Escherichia coli K-12 MG1655 proteins across sequential Tris, Triton X-100 and SDS extracts [1-175 of 703]

E. coli K-12 MG1655 cells were grown in LB broth to early stationary phase, broken by sonication and extracted in three steps. The first extract holds proteins soluble in plain Tris buffer, mostly cytoplasmic. The membrane pellet was then extracted with the mild detergent Triton X-100, which mainly releases inner membrane proteins, and the remainder with SDS, which solubilizes outer membrane and other detergent-resistant material. The fractionation was carried out as a reference for comparison with a Planctomycetes bacterium.

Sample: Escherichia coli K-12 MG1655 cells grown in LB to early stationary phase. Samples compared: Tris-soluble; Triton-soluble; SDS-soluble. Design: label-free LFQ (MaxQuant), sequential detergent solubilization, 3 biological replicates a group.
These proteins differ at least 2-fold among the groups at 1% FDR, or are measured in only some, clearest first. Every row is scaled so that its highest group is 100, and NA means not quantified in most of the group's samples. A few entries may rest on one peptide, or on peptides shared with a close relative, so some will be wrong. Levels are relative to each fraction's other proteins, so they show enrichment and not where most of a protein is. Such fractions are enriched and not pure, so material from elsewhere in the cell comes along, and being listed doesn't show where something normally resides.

| Gene | Accession | Name | Tris-soluble | Triton-soluble | SDS-soluble |
| --- | --- | --- | --- | --- | --- |
| narG | P09152 | Respiratory nitrate reductase 1 alpha chain | <1 | 100 | 34 |
| hemX | P09127 | Protein HemX | <1 | 100 | 79 |
| bamA | P0A940 | Outer membrane protein assembly factor BamA | <1 | 97 | 100 |
| cydA | P0ABJ9 | Cytochrome bd-I ubiquinol oxidase subunit 1 | <1 | 100 | 72 |
| ompA | P0A910 | Outer membrane protein A | <1 | <1 | 100 |
| ppiD | P0ADY1 | Periplasmic chaperone PpiD | <1 | 100 | 15 |
| ptsG | P69786 | PTS system glucose-specific EIICB component | <1 | 100 | 39 |
| ftsH | P0AAI3 | ATP-dependent zinc metalloprotease FtsH | <1 | 31 | 100 |
| mtlA | P00550 | PTS system mannitol-specific EIICBA component | <1 | 100 | 56 |
| atpF | P0ABA0 | ATP synthase subunit b | <1 | 100 | 29 |
| kbp | P0ADE6 | Potassium binding protein Kbp | NA | <1 | 100 |
| hflK | P0ABC7 | Modulator of FtsH protease HflK | <1 | 41 | 100 |
| dacC | P08506 | D-alanyl-D-alanine carboxypeptidase DacC | <1 | 100 | 4 |
| nuoC | P33599 | NADH-quinone oxidoreductase subunit C/D | <1 | 100 | 13 |
| secD | P0AG90 | Protein translocase subunit SecD | <1 | 83 | 100 |
| pgk | P0A799 | Phosphoglycerate kinase | 100 | 11 | <1 |
| atpH | P0ABA4 | ATP synthase subunit delta | <1 | 100 | 32 |
| dcrB | P0AEE1 | Inner membrane lipoprotein DcrB | <1 | 100 | 37 |
| dacA | P0AEB2 | D-alanyl-D-alanine carboxypeptidase DacA | <1 | 100 | 2 |
| ydgA | P77804 | Protein YdgA | <1 | 100 | 4 |
| nagE | P09323 | PTS system N-acetylglucosamine-specific EIICBA component | <1 | 100 | 56 |
| katG | P13029 | Catalase-peroxidase | 100 | 8 | <1 |
| acrA | P0AE06 | Multidrug efflux pump subunit AcrA | <1 | 100 | 31 |
| wbbI | P37749 | Beta-1,6-galactofuranosyltransferase WbbI | <1 | 100 | 30 |
| ndh | P00393 | Type II NADH:quinone oxidoreductase | <1 | 100 | 75 |
| ileS | P00956 | Isoleucine--tRNA ligase | 100 | <1 | NA |
| psd | P0A8K1 | Phosphatidylserine decarboxylase proenzyme | NA | 100 | <1 |
| manX | P69797 | PTS system mannose-specific EIIAB component | <1 | 100 | 16 |
| sdhB | P07014 | Succinate dehydrogenase iron-sulfur subunit | <1 | 100 | 18 |
| sucC | P0A836 | Succinate--CoA ligase [ADP-forming] subunit beta | 100 | <1 | NA |
| asnS | P0A8M0 | Asparagine--tRNA ligase | 100 | <1 | NA |
| atpG | P0ABA6 | ATP synthase gamma chain | <1 | 100 | 48 |
| adk | P69441 | Adenylate kinase | 100 | <1 | NA |
| sdhA | P0AC41 | Succinate dehydrogenase flavoprotein subunit | 1 | 100 | 17 |
| glcB | P37330 | Malate synthase G | 100 | <1 | NA |
| nuoB | P0AFC7 | NADH-quinone oxidoreductase subunit B | <1 | 100 | 13 |
| dmsA | P18775 | Dimethyl sulfoxide reductase DmsA | 1 | 100 | 24 |
| frdB | P0AC47 | Fumarate reductase iron-sulfur subunit | 1 | 100 | 4 |
| mdtE | P37636 | Multidrug resistance protein MdtE | 1 | 100 | 11 |
| treB | P36672 | PTS system trehalose-specific EIIBC component | 1 | 90 | 100 |
| aldA | P25553 | Lactaldehyde dehydrogenase | 100 | 6 | 1 |
| glyA | P0A825 | Serine hydroxymethyltransferase | 100 | <1 | NA |
| slp | P37194 | Outer membrane protein Slp | 1 | 100 | 79 |
| frdA | P00363 | Fumarate reductase flavoprotein subunit | 2 | 100 | 5 |
| aceA | P0A9G6 | Isocitrate lyase | 100 | 10 | 2 |
| grcA | P68066 | Autonomous glycyl radical cofactor | 100 | 8 | 1 |
| pheS | P08312 | Phenylalanine--tRNA ligase alpha subunit | 100 | <1 | 3 |
| purA | P0A7D4 | Adenylosuccinate synthetase | 100 | 2 | 1 |
| acnB | P36683 | Aconitate hydratase B | 100 | 4 | 1 |
| dld | P06149 | Quinone-dependent D-lactate dehydrogenase | 1 | 100 | 1 |
| leuS | P07813 | Leucine--tRNA ligase | 100 | 2 | NA |
| gatC | P69831 | PTS system galactitol-specific EIIC component | 1 | 100 | 86 |
| atpD | P0ABB4 | ATP synthase subunit beta | 3 | 100 | 42 |
| aspS | P21889 | Aspartate--tRNA ligase | 100 | 2 | NA |
| atpA | P0ABB0 | ATP synthase subunit alpha | 3 | 100 | 22 |
| yhgF | P46837 | Protein YhgF | 100 | 1 | NA |
| yhjG | P37645 | AsmA family protein YhjG | NA | 100 | <1 |
| fepA | P05825 | Ferrienterobactin receptor | NA | 1 | 100 |
| damX | P11557 | Cell division protein DamX | 2 | 93 | 100 |
| hybC | P0ACE0 | Hydrogenase-2 large chain | 3 | 100 | 41 |
| ridA | P0AF93 | 2-iminobutanoate/2-iminopropanoate deaminase | 100 | 3 | NA |
| dmsB | P18776 | Anaerobic dimethyl sulfoxide reductase chain B | 2 | 100 | 25 |
| ptsI | P08839 | Phosphoenolpyruvate-protein phosphotransferase | 100 | 2 | 5 |
| lysS | P0A8N3 | Lysine--tRNA ligase | 100 | 2 | NA |
| ynfF | P77783 | Probable dimethyl sulfoxide reductase chain YnfF | <1 | 100 | 16 |
| glgB | P07762 | 1,4-alpha-glucan branching enzyme GlgB | NA | 2 | 100 |
| pta | P0A9M8 | Phosphate acetyltransferase | 100 | 12 | 2 |
| yqjD | P64581 | Uncharacterized protein YqjD | 2 | 100 | 13 |
| serS | P0A8L1 | Serine--tRNA ligase | 100 | <1 | NA |
| glgA | P0A6U8 | Glycogen synthase | NA | 2 | 100 |
| lptB | P0A9V1 | Lipopolysaccharide export system ATP-binding protein LptB | 3 | 100 | 46 |
| hldD | P67910 | ADP-L-glycero-D-manno-heptose-6-epimerase | 100 | 2 | 4 |
| gnd | P00350 | 6-phosphogluconate dehydrogenase, decarboxylating | 100 | 3 | NA |
| fruB | P69811 | Multiphosphoryl transfer protein | 9 | 100 | 2 |
| pckA | P22259 | Phosphoenolpyruvate carboxykinase (ATP) | 100 | <1 | NA |
| pepT | P29745 | Peptidase T | 100 | 3 | NA |
| tktA | P27302 | Transketolase 1 | 100 | 3 | NA |
| mdh | P61889 | Malate dehydrogenase | 100 | 4 | NA |
| tnaA | P0A853 | Tryptophanase | 100 | 12 | 5 |
| yfcZ | P0AD33 | UPF0381 protein YfcZ | 100 | 3 | NA |
| elaB | P0AEH5 | Protein ElaB | 2 | 100 | 47 |
| oppF | P77737 | Oligopeptide transport ATP-binding protein OppF | 1 | 100 | 80 |
| rpoC | P0A8T7 | DNA-directed RNA polymerase subunit beta' | 100 | 4 | 30 |
| ibpB | P0C058 | Small heat shock protein IbpB | 4 | 36 | 100 |
| fabB | P0A953 | 3-oxoacyl-[acyl-carrier-protein] synthase 1 | 100 | 2 | NA |
| rpiA | P0A7Z0 | Ribose-5-phosphate isomerase A | 100 | 4 | NA |
| ompC | P06996 | Outer membrane porin C | 3 | 18 | 100 |
| pheT | P07395 | Phenylalanine--tRNA ligase beta subunit | 100 | 5 | NA |
| ppc | P00864 | Phosphoenolpyruvate carboxylase | 100 | 3 | NA |
| fusA | P0A6M8 | Elongation factor G | 100 | 17 | 6 |
| rplR | P0C018 | Large ribosomal subunit protein uL18 | 100 | 56 | 5 |
| hns | P0ACF8 | DNA-binding protein H-NS | 100 | 4 | 6 |
| aceB | P08997 | Malate synthase A | 100 | 2 | NA |
| pykA | P21599 | Pyruvate kinase II | 100 | 11 | 4 |
| ynfE | P77374 | Putative dimethyl sulfoxide reductase chain YnfE | NA | 100 | 5 |
| pyrG | P0A7E5 | CTP synthase | 100 | 6 | 7 |
| lldD | P33232 | L-lactate dehydrogenase | NA | 100 | 5 |
| guaA | P04079 | GMP synthase [glutamine-hydrolyzing] | 100 | NA | 3 |
| greA | P0A6W5 | Transcription elongation factor GreA | 100 | 4 | NA |
| icd | P08200 | Isocitrate dehydrogenase [NADP] | 100 | 3 | NA |
| valS | P07118 | Valine--tRNA ligase | 100 | 4 | NA |
| gpmA | P62707 | 2,3-bisphosphoglycerate-dependent phosphoglycerate mutase | 100 | 5 | NA |
| pflB | P09373 | Formate acetyltransferase 1 | 100 | 17 | 6 |
| fhuA | P06971 | Ferrichrome outer membrane transporter/phage receptor | NA | 2 | 100 |
| htpG | P0A6Z3 | Chaperone protein HtpG | 100 | 15 | 1 |
| proS | P16659 | Proline--tRNA ligase | 100 | 4 | NA |
| gadA | P69908 | Glutamate decarboxylase alpha | 100 | 20 | 4 |
| gabT | P22256 | 4-aminobutyrate aminotransferase GabT | 100 | 4 | NA |
| nuoG | P33602 | NADH-quinone oxidoreductase subunit G | 10 | 100 | 6 |
| yfeY | P76537 | Uncharacterized protein YfeY | NA | 100 | 5 |
| glpD | P13035 | Aerobic glycerol-3-phosphate dehydrogenase | 8 | 100 | 11 |
| typA | A0A387D9C4 | Translational GTPase TypA | 100 | 10 | 2 |
| acnA | P25516 | Aconitate hydratase A | 100 | 12 | 5 |
| ffh | P0AGD7 | Signal recognition particle protein | 4 | 53 | 100 |
| bfr | P0ABD3 | Bacterioferritin | 6 | 100 | 16 |
| mglB | P0AEE5 | D-galactose/methyl-galactoside binding periplasmic protein MglB | 100 | 1 | NA |
| sucD | P0AGE9 | Succinate--CoA ligase [ADP-forming] subunit alpha | 100 | 3 | NA |
| mrcA | P02918 | Penicillin-binding protein 1A | NA | 100 | 3 |
| talB | P0A870 | Transaldolase B | 100 | 4 | NA |
| rpsL | P0A7S3 | Small ribosomal subunit protein uS12 | 69 | 3 | 100 |
| luxS | P45578 | S-ribosylhomocysteine lyase | 100 | 5 | NA |
| rpsM | P0A7S9 | Small ribosomal subunit protein uS13 | 100 | 6 | 48 |
| ansB | P00805 | L-asparaginase 2 | 23 | 100 | 6 |
| fbp | P0A993 | Fructose-1,6-bisphosphatase class 1 | 100 | 6 | 7 |
| rseB | P0AFX9 | Sigma-E factor regulatory protein RseB | 8 | 100 | NA |
| maeB | P76558 | NADP-dependent malic enzyme | 100 | 4 | NA |
| accA | P0ABD5 | Acetyl-coenzyme A carboxylase carboxyl transferase subunit alpha | 5 | 100 | 22 |
| loiP | P25894 | Metalloprotease LoiP | NA | 100 | 4 |
| thrS | P0A8M3 | Threonine--tRNA ligase | 100 | 9 | 8 |
| gcd | P15877 | Quinoprotein glucose dehydrogenase | NA | 100 | 5 |
| waaA | P0AC75 | 3-deoxy-D-manno-octulosonic acid transferase | NA | 4 | 100 |
| ettA | P0A9W3 | Energy-dependent translational throttle protein EttA | 100 | 2 | 11 |
| dnaJ | P08622 | Chaperone protein DnaJ | 8 | NA | 100 |
| oppD | P76027 | Oligopeptide transport ATP-binding protein OppD | 6 | 100 | 35 |
| dksA | P0ABS1 | RNA polymerase-binding transcription factor DksA | 100 | 8 | NA |
| pmbA | P0AFK0 | Metalloprotease PmbA | 100 | 9 | 67 |
| ahpC | P0AE08 | Alkyl hydroperoxide reductase C | 100 | 4 | NA |
| gyrA | P0AES4 | DNA gyrase subunit A | 100 | 8 | 67 |
| ispG | P62620 | 4-hydroxy-3-methylbut-2-en-1-yl diphosphate synthase (flavodoxin) | 100 | 7 | 10 |
| tolB | P0A855 | Tol-Pal system protein TolB | 6 | 100 | NA |
| hyaB | P0ACD8 | Hydrogenase-1 large chain | 29 | 100 | 6 |
| pal | P0A912 | Peptidoglycan-associated lipoprotein | NA | 6 | 100 |
| ypfJ | P64429 | Uncharacterized protein YpfJ | NA | 100 | 6 |
| hupA | P0ACF0 | DNA-binding protein HU-alpha | 100 | 4 | 20 |
| osmY | P0AFH8 | Osmotically-inducible protein Y | 100 | 9 | NA |
| rplI | P0A7R1 | Large ribosomal subunit protein bL9 | 100 | 33 | 6 |
| tsf | P0A6P1 | Elongation factor Ts | 100 | 7 | NA |
| aroK | P0A6D7 | Shikimate kinase 1 | 100 | 5 | NA |
| wrbA | P0A8G6 | NAD(P)H dehydrogenase (quinone) | 100 | 7 | NA |
| tdcE | P42632 | PFL-like enzyme TdcE | 100 | 13 | 8 |
| yfgM | P76576 | Ancillary SecYEG translocon subunit | NA | 100 | 4 |
| mreB | P0A9X4 | Cell shape-determining protein MreB | 9 | 50 | 100 |
| dadA | P0A6J5 | D-amino acid dehydrogenase | 10 | 100 | 17 |
| ihfA | P0A6X7 | Integration host factor subunit alpha | 100 | 8 | NA |
| uspG | P39177 | Universal stress protein UP12 | 23 | 100 | 5 |
| dnaK | P0A6Y8 | Chaperone protein DnaK | 100 | 76 | 11 |
| tatA | P69428 | Sec-independent protein translocase protein TatA | NA | 100 | 8 |
| fabG | P0AEK2 | 3-oxoacyl-[acyl-carrier-protein] reductase FabG | 100 | 12 | 8 |
| gltA | P0ABH7 | Citrate synthase | 100 | 10 | NA |
| ydfZ | P64463 | Putative selenoprotein YdfZ | 100 | 9 | NA |
| ackA | P0A6A3 | Acetate kinase | 100 | 5 | NA |
| fbaA | P0AB71 | Fructose-bisphosphate aldolase class 2 | 100 | 6 | NA |
| aspA | P0AC38 | Aspartate ammonia-lyase | 100 | 19 | 11 |
| ucpA | P37440 | Oxidoreductase UcpA | 100 | 8 | NA |
| mltA | P0A935 | Membrane-bound lytic murein transglycosylase A | NA | 10 | 100 |
| proQ | P45577 | RNA chaperone ProQ | 100 | 11 | NA |
| nuoF | P31979 | NADH-quinone oxidoreductase subunit F | 9 | 100 | 11 |
| rpsR | P0A7T7 | Small ribosomal subunit protein bS18 | 100 | 8 | 23 |
| ychF | P0ABU2 | Ribosome-binding ATPase YchF | 100 | NA | 5 |
| lysU | P0A8N5 | Lysine--tRNA ligase, heat inducible | 100 | 7 | NA |
| nlpD | P0ADA3 | Murein hydrolase activator NlpD | 10 | 100 | 20 |
| ubiE | P0A887 | Ubiquinone/menaquinone biosynthesis C-methyltransferase UbiE | 10 | 100 | 9 |
| nfuA | P63020 | Fe/S biogenesis protein NfuA | 100 | 9 | NA |
| yhhA | P0ADX7 | Uncharacterized protein YhhA | 12 | 7 | 100 |
| purB | P0AB89 | Adenylosuccinate lyase | 100 | 7 | NA |

Inner membrane respiratory and transport proteins, including nitrate reductase NarG, cytochrome bd oxidase CydA, the glucose PTS transporter PtsG and ATP synthase subunit b, peak in the Triton X-100 extract. The outer membrane proteins OmpA and BamA peak in the SDS extract, while phosphoglycerate kinase, catalase-peroxidase and tRNA ligases peak in the Tris extract. The extracts are operational rather than pure compartments: enolase is also strong in the Triton extract, and the inner membrane FtsH–HflK protease complex is recovered mainly with SDS.